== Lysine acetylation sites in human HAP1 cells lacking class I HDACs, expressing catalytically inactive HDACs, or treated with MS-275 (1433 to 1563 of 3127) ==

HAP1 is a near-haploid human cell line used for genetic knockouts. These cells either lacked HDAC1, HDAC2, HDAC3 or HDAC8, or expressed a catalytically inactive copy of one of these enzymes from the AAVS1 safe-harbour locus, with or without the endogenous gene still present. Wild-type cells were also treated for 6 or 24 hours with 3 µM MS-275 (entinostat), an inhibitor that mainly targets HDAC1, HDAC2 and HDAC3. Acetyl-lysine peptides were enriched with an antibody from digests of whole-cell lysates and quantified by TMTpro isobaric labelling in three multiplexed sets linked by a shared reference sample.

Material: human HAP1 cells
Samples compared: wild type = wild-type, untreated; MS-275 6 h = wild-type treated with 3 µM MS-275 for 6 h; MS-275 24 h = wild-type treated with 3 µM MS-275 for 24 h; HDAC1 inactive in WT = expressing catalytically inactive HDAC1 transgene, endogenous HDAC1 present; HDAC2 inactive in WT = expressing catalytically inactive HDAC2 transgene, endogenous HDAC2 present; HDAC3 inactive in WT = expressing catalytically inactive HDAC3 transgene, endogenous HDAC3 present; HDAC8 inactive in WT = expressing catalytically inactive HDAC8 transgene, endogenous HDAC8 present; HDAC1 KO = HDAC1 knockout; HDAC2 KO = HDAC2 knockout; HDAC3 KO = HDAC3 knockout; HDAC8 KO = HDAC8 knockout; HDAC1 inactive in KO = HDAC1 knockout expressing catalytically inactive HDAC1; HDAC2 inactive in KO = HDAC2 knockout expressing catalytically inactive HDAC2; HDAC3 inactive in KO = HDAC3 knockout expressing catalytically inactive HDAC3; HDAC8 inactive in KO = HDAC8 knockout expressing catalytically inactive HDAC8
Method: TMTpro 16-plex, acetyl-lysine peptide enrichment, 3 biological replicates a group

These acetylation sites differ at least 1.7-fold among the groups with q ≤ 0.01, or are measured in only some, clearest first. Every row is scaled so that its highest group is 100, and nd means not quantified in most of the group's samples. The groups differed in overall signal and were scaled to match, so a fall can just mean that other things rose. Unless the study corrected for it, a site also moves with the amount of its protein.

symbol	site	accession	protein	wild type	MS-275 6 h	MS-275 24 h	HDAC1 inactive in WT	HDAC2 inactive in WT	HDAC3 inactive in WT	HDAC8 inactive in WT	HDAC1 KO	HDAC2 KO	HDAC3 KO	HDAC8 KO	HDAC1 inactive in KO	HDAC2 inactive in KO	HDAC3 inactive in KO	HDAC8 inactive in KO
BUB1B	K438	O60566	Mitotic checkpoint serine/threonine-protein kinase BUB1 beta	63	58	66	64	59	92	59	55	49	100	55	55	64	97	60
FOXK1	K347	P85037	Forkhead box protein K1	56	69	100	72	62	74	51	51	53	56	57	63	71	94	65
EEF1A1	K30	P68104	Elongation factor 1-alpha 1	76	76	57	53	53	81	100	73	57	80	69	47	53	63	55
MAK16	K265	Q9BXY0	Protein MAK16 homolog	60	55	64	56	53	84	54	52	45	92	48	58	56	100	60
RAI1	K1093	Q7Z5J4	Retinoic acid-induced protein 1	45	79	100	77	73	71	42	38	40	63	44	73	84	69	49
FKBP4	K354	Q02790	Peptidyl-prolyl cis-trans isomerase FKBP4	95	95	85	96	83	76	92	90	100	63	85	85	88	51	88
PRDX1	K27	Q06830	Peroxiredoxin-1	74	80	86	69	61	74	78	72	76	100	71	60	50	86	64
LIMD1	K258	Q9UGP4	LIM domain-containing protein 1	66	66	64	63	60	77	100	54	46	69	52	49	59	77	96
NOP16	K151	Q9Y3C1	Nucleolar protein 16	59	55	63	54	55	65	51	59	51	92	56	54	55	100	62
ABT1	K40	Q9ULW3	Activator of basal transcription 1	68	68	64	55	58	79	56	62	53	98	71	61	53	100	67
APRT	K51	P07741	Adenine phosphoribosyltransferase	89	100	99	82	68	49	79	61	81	48	66	59	63	38	59
ABCD3	K61	P28288	ATP-binding cassette sub-family D member 3	66	74	79	79	82	61	79	81	94	48	77	100	84	56	67
HMGB1	K65	P09429	High mobility group protein B1	88	85	81	100	90	69	79	82	96	60	76	84	79	54	74
SMC2	K898	O95347	Structural maintenance of chromosomes protein 2	77	85	100	78	78	59	72	81	88	54	69	83	88	49	66
TAF1B	K440	Q53T94	TATA box-binding protein-associated factor RNA polymerase I subunit B	61	49	56	61	60	81	60	50	42	97	53	47	100	86	69
HSPA4	K53	P34932	Heat shock 70 kDa protein 4	82	74	77	66	66	77	75	63	71	100	71	56	61	85	68
CYC1	K310	P08574	Cytochrome c1, heme protein, mitochondrial	76	80	74	73	59	63	88	74	100	60	73	65	55	45	47
CEBPZ	K211	Q03701	CCAAT/enhancer-binding protein zeta	61	65	69	50	53	78	68	70	68	100	68	52	50	90	62
TBCE	K145	Q15813	Tubulin-specific chaperone E	61	54	55	55	52	54	62	67	60	86	70	54	43	100	77
PUM1	K151	Q14671	Pumilio homolog 1	64	62	54	48	44	82	46	49	43	100	47	45	53	91	60
GLUD1	K503	P00367	Glutamate dehydrogenase 1, mitochondrial	59	59	66	67	62	64	65	60	58	78	66	58	59	100	54
KIF20B	K847	Q96Q89	Kinesin-like protein KIF20B	60	65	89	71	58	65	52	60	44	70	55	69	100	95	67
TOP2A	K1283	P11388	DNA topoisomerase 2-alpha	65	55	65	69	61	78	51	52	44	79	50	69	74	100	65
BRD3	K683	Q15059	Bromodomain-containing protein 3	56	74	79	85	71	80	54	43	45	61	51	83	100	75	57
NOP58	K441	Q9Y2X3	Nucleolar protein 58	65	66	70	57	55	76	59	67	65	92	65	63	62	100	71
MAP1B	K2259	P46821	Microtubule-associated protein 1B	83	80	87	63	62	88	60	73	50	100	79	50	61	96	82
FANCI	K157	Q9NVI1	Fanconi anemia group I protein	58	63	62	76	79	49	55	71	93	57	65	100	97	54	66
ALMS1	K2147	Q8TCU4	Centrosome-associated protein ALMS1	98	85	62	63	63	100	73	59	41	96	58	47	76	81	62
FLNC	K1994	Q14315	Filamin-C	65	69	62	69	65	66	66	64	64	100	73	61	53	93	59
BLMH	K244	Q13867	Bleomycin hydrolase	88	92	91	81	80	68	99	88	100	57	73	68	73	50	71
CALD1	K781	Q05682	Caldesmon	71	71	74	55	56	74	75	100	85	53	72	62	60	54	75
RIF1	K1524	Q5UIP0	Telomere-associated protein RIF1	58	56	51	64	59	100	50	53	43	95	56	52	80	91	63
ZC3H15	K13	Q8WU90	Zinc finger CCCH domain-containing protein 15	77	79	86	69	65	93	54	68	42	100	61	55	86	99	82
TALDO1	K292	P37837	Transaldolase	83	80	89	79	71	64	82	78	100	53	67	68	68	46	64
ACAT1	K263	P24752	Acetyl-CoA acetyltransferase, mitochondrial	85	83	100	96	78	77	81	64	69	58	69	73	74	73	49
PGK1	K48	P00558	Phosphoglycerate kinase 1	94	100	84	90	80	65	82	77	87	73	82	75	50	66	66
HBS1L	K170	Q9Y450	HBS1-like protein	93	80	72	72	62	100	58	59	40	99	53	67	96	92	78
NDUFA10	K80	O95299	NADH dehydrogenase [ubiquinone] 1 alpha subcomplex subunit 10, mitochondrial	71	67	64	65	88	58	94	91	100	62	95	91	71	59	82
PYGL	K787	P06737	Glycogen phosphorylase, liver form	92	94	100	99	99	72	92	79	94	56	70	80	61	66	68
RNPS1	K38	Q15287	RNA-binding protein with serine-rich domain 1	60	58	59	56	51	81	58	61	54	98	59	53	68	100	70
DCK	K245	P27707	Deoxycytidine kinase	83	86	81	98	96	73	81	83	89	63	87	100	82	55	81
TCF20	K549	Q9UGU0	Transcription factor 20	48	54	46	64	62	51	44	40	70	47	32	66	100	74	51
CSE1L	K726	P55060	Exportin-2	78	85	77	73	76	68	75	85	100	60	78	72	63	48	65
PDCD5	K105	O14737	Programmed cell death protein 5	96	92	87	90	99	75	89	93	100	63	80	80	76	54	77
ATAD2	K47	Q6PL18	ATPase family AAA domain-containing protein 2	44	61	70	70	53	81	41	47	40	44	46	65	100	44	54
UGDH	K490	O60701	UDP-glucose 6-dehydrogenase	60	68	100	73	71	72	51	50	48	56	46	63	78	56	60
MYBBP1A	K988	Q9BQG0	Myb-binding protein 1A	63	69	59	53	62	81	65	82	68	95	75	59	56	100	69
ZFAND1	K129	Q8TCF1	AN1-type zinc finger protein 1	73	73	57	63	62	63	43	40	38	40	45	57	100	48	64
SMARCA1	K135	P28370	Probable global transcription activator SNF2L1	87	75	53	86	79	83	97	90	83	86	89	88	74	91	100
CARHSP1	K68	Q9Y2V2	Calcium-regulated heat-stable protein 1	60	57	68	80	65	61	64	54	54	58	53	100	65	51	69
U2AF1	K13	Q01081	Splicing factor U2AF 35 kDa subunit	63	65	54	59	66	81	72	77	82	100	73	79	75	95	74
AS3MT	K222	Q9HBK9	Arsenite methyltransferase	77	68	70	95	91	78	95	76	87	56	65	100	66	62	77
HDAC2	K32	Q92769	Histone deacetylase 2	81	86	81	80	100	81	82	95	56	84	87	79	88	76	72
HOXA10	K177	P31260	Homeobox protein Hox-A10	55	50	49	70	62	100	62	48	39	57	44	73	65	57	63
ZNF275	K319	Q9NSD4	Zinc finger protein 275	56	53	52	60	69	59	68	85	83	68	92	100	85	79	88
NOLC1	K487	Q14978	Nucleolar and coiled-body phosphoprotein 1	61	61	69	56	52	81	51	62	53	90	54	61	73	100	66
SPTAN1	K310	Q13813	Spectrin alpha chain, non-erythrocytic 1	95	100	82	80	68	47	89	83	90	45	74	91	67	46	70
NCL	K294	P19338	Nucleolin	65	55	62	62	64	80	58	50	46	83	49	69	83	100	63
IMPDH2	K109	P12268	Inosine-5'-monophosphate dehydrogenase 2	77	85	76	75	68	73	72	88	87	54	81	100	78	47	94
TBCA	K51	O75347	Tubulin-specific chaperone A	76	77	100	72	63	61	74	64	64	56	72	68	56	51	65
USP9X	K1453	Q93008	Ubiquitin carboxyl-terminal hydrolase 9X	74	74	79	66	61	74	86	70	64	100	68	63	56	87	62
RIF1	K518	Q5UIP0	Telomere-associated protein RIF1	58	64	83	66	57	91	50	52	49	86	44	62	82	100	61
RBM28	K505	Q9NW13	RNA-binding protein 28	70	64	67	61	64	77	67	67	63	88	71	58	55	100	73
TFAP4	K187	Q01664	Transcription factor AP-4	78	62	40	89	86	92	68	61	65	72	71	86	100	70	72
CBX3	K113	Q13185	Chromobox protein homolog 3	58	61	58	67	62	68	58	57	66	67	57	100	64	65	69
UBA1	K465	P22314	Ubiquitin-like modifier-activating enzyme 1	85	87	82	85	100	66	88	75	99	59	76	83	63	50	67
SRRM2	K2602	Q9UQ35	Serine/arginine repetitive matrix protein 2	59	74	85	55	45	97	52	69	66	100	55	52	76	98	81
NNT	K451	Q13423	NAD(P) transhydrogenase, mitochondrial	59	68	64	59	61	57	100	64	79	52	69	59	59	54	59
RPF2	K83	Q9H7B2	Ribosome production factor 2 homolog	65	61	65	53	68	78	66	72	68	100	81	63	59	99	60
USP5	K836	P45974	Ubiquitin carboxyl-terminal hydrolase 5	86	93	73	91	87	68	94	86	100	61	83	79	86	55	73
TET2	K53	Q6N021	Methylcytosine dioxygenase TET2	78	68	38	80	76	72	68	69	65	43	74	90	100	48	78
RNF149	K121	Q8NC42	E3 ubiquitin-protein ligase RNF149	75	72	87	57	79	69	57	87	100	52	95	98	91	53	72
WTAP	K155	Q15007	Pre-mRNA-splicing regulator WTAP	67	59	62	64	62	75	58	60	54	88	58	67	64	100	69
SMARCD1	K228	Q96GM5	SWI/SNF-related matrix-associated actin-dependent regulator of chromatin subfamily D member 1	49	45	45	51	53	73	51	42	42	100	45	49	67	96	55
FKBP4	K441	Q02790	Peptidyl-prolyl cis-trans isomerase FKBP4	85	94	87	87	86	79	92	84	100	58	83	91	77	40	74
H3C1	K28	P68431	Histone H3.1	44	48	100	65	59	49	42	31	26	22	28	47	45	25	37
USP5	K476	P45974	Ubiquitin carboxyl-terminal hydrolase 5	96	94	89	100	91	65	97	88	99	60	98	90	80	53	75
PTPRF	K1665	P10586	Receptor-type tyrosine-protein phosphatase F	74	72	57	77	79	65	88	87	97	56	78	100	78	57	70
USP5	K842	P45974	Ubiquitin carboxyl-terminal hydrolase 5	93	97	78	100	90	66	93	87	100	55	86	93	77	54	75
MATR3	K698	P43243	Matrin-3	56	47	41	59	59	79	54	50	51	90	51	64	79	100	70
NSD2	K745	O96028	Histone-lysine N-methyltransferase NSD2	68	66	48	72	75	85	67	86	85	100	78	84	77	92	79
GOT2	K363	P00505	Aspartate aminotransferase, mitochondrial	99	98	95	85	80	66	96	87	99	51	73	100	80	60	77
ADAM10	K348	O14672	Disintegrin and metalloproteinase domain-containing protein 10	69	63	77	53	57	46	71	79	80	100	92	87	74	88	74
TRPS1	K693	Q9UHF7	Zinc finger transcription factor Trps1	80	80	69	88	85	73	89	79	92	47	82	91	100	57	75
SOX2	K87	P48431	Transcription factor SOX-2	55	64	100	58	58	50	56	56	66	48	47	63	56	47	53
OXCT1	K173	P55809	Succinyl-CoA:3-ketoacid coenzyme A transferase 1, mitochondrial	70	67	70	75	80	57	67	79	100	54	69	90	75	52	70
UQCRB	K72	P14927	Cytochrome b-c1 complex subunit 7	54	54	53	50	67	50	82	89	100	52	77	98	70	52	73
THRAP3	K519	Q9Y2W1	Thyroid hormone receptor-associated protein 3	64	94	100	69	58	70	53	67	78	94	57	73	89	99	70
CTSD	K127	P07339	Cathepsin D	60	68	63	63	67	48	100	68	81	65	70	78	68	68	67
FLNA	K704	P21333	Filamin-A	56	57	55	52	56	64	64	100	92	67	93	84	64	61	83
STRN4	K146	Q9NRL3	Striatin-4	60	62	60	57	58	94	55	56	49	100	53	51	69	96	67
ZMYM4	K1438	Q5VZL5	Zinc finger MYM-type protein 4	53	57	62	69	62	87	52	50	54	100	50	77	99	98	64
ZNF217	K741	O75362	Zinc finger protein 217	58	70	100	79	74	80	56	60	58	91	53	65	79	82	68
NNT	K1070	Q13423	NAD(P) transhydrogenase, mitochondrial	67	65	61	68	66	61	100	68	84	57	74	70	75	56	63
CAT	K315	P04040	Catalase	68	76	72	78	82	68	82	70	100	50	72	74	69	56	62
ZSCAN25	K457	Q6NSZ9	Zinc finger and SCAN domain-containing protein 25	54	55	53	52	62	68	59	63	62	100	65	59	68	94	74
CHMP2B	K114	Q9UQN3	Charged multivesicular body protein 2b	86	79	100	72	65	73	67	48	40	79	44	54	86	86	63
H1-10	K19	Q92522	Histone H1.10	64	63	77	98	81	76	52	47	51	43	57	70	100	50	74
IMMT	K427	Q16891	MICOS complex subunit MIC60	79	74	80	64	61	53	80	84	100	53	68	74	60	44	59
SDAD1	K151	Q9NVU7	Protein SDA1 homolog	63	73	75	58	57	64	65	76	69	97	63	55	65	100	67
GSTO1	K188	P78417	Glutathione S-transferase omega-1	88	90	73	100	90	58	77	71	87	52	71	83	67	55	65
PA2G4	K210	Q9UQ80	Proliferation-associated protein 2G4	71	83	100	70	62	63	63	77	82	54	63	64	61	48	66
EEF1A1	K36	P68104	Elongation factor 1-alpha 1	84	74	49	41	44	77	100	63	49	47	65	35	49	55	62
PSAT1	K127	Q9Y617	Phosphoserine aminotransferase	99	87	100	72	68	100	67	76	66	87	71	56	58	74	73
SHMT1	K420	P34896	Serine hydroxymethyltransferase, cytosolic	88	81	77	100	87	69	76	85	90	55	72	76	99	51	71
FSCN1	K313	Q16658	Fascin	84	79	90	87	74	75	70	67	53	100	90	70	63	82	76
RIF1	K1615	Q5UIP0	Telomere-associated protein RIF1	53	56	53	55	65	77	57	64	54	100	63	61	64	94	67
ZNF451	K77	Q9Y4E5	E3 SUMO-protein ligase ZNF451	58	42	29	100	61	57	45	55	45	71	66	48	86	92	96
MFF	K302	Q9GZY8	Mitochondrial fission factor	61	63	55	68	67	67	69	90	100	85	65	92	59	74	65
DIAPH2	K932	O60879	Protein diaphanous homolog 2	70	78	85	85	78	65	73	66	79	52	71	100	66	55	72
CENPF	K1158	P49454	Centromere protein F	59	52	46	60	59	81	53	46	41	77	50	55	75	100	57
IFT140	K1218	Q96RY7	Intraflagellar transport protein 140 homolog	58	46	67	74	63	72	44	40	38	55	42	50	100	59	53
HMGB1	K127	P09429	High mobility group protein B1	95	88	76	100	79	72	73	80	93	52	70	81	70	51	68
MT1F	K56	P04733	Metallothionein-1F	86	87	89	71	75	62	100	77	73	63	95	68	74	41	78
SMARCA4	K1024	P51532	SWI/SNF-related matrix-associated actin-dependent regulator of chromatin subfamily A member 4	73	65	55	71	70	83	71	68	68	99	68	75	84	100	76
CD59	K66	P13987	CD59 glycoprotein	75	72	69	75	76	84	81	76	78	57	73	100	87	66	69
RMDN1	K272	Q96DB5	Regulator of microtubule dynamics protein 1	73	84	89	83	85	59	80	80	100	54	80	95	75	53	71
GPI	K241	P06744	Glucose-6-phosphate isomerase	94	100	94	88	87	72	89	82	98	60	79	77	73	57	72
NOP58	K444	Q9Y2X3	Nucleolar protein 58	66	65	66	51	53	74	60	68	64	100	70	63	58	93	72
PGK1	K6	P00558	Phosphoglycerate kinase 1	88	96	95	82	88	66	88	75	100	63	75	79	57	59	65
MSL1	K353	Q68DK7	Male-specific lethal 1 homolog	58	86	100	74	69	76	49	51	50	76	44	65	100	78	61
LDB1	K13	Q86U70	LIM domain-binding protein 1	60	63	75	64	68	100	54	54	49	83	52	60	87	93	70
ZC3H7A	K782	Q8IWR0	Zinc finger CCCH domain-containing protein 7A	71	60	57	56	54	76	50	59	41	90	60	49	74	100	68
NCL	K70	P19338	Nucleolin	60	82	100	68	73	77	54	39	60	90	40	79	90	91	59
MSN	K514	P26038	Moesin	90	94	78	89	78	59	91	79	100	71	82	76	49	66	60
EEFSEC	K396	P57772	Selenocysteine-specific elongation factor	73	69	87	89	83	69	78	77	80	57	75	100	80	58	73
IGF2BP1	K505	Q9NZI8	Insulin-like growth factor 2 mRNA-binding protein 1	73	71	67	54	56	68	62	64	61	100	83	53	58	91	75
DARS1	K126	P14868	Aspartate--tRNA ligase, cytoplasmic	95	99	100	92	76	62	87	75	95	47	77	81	80	50	71
RBMS1	K97	P29558	RNA-binding motif, single-stranded-interacting protein 1	78	73	88	67	73	86	80	78	57	100	90	76	89	92	95
RPL14	K171	P50914	Large ribosomal subunit protein eL14	89	88	91	72	64	97	60	57	40	99	61	49	73	100	74
NPEPPS	K293	P55786	Puromycin-sensitive aminopeptidase	79	86	81	77	76	75	93	94	100	65	87	71	70	55	79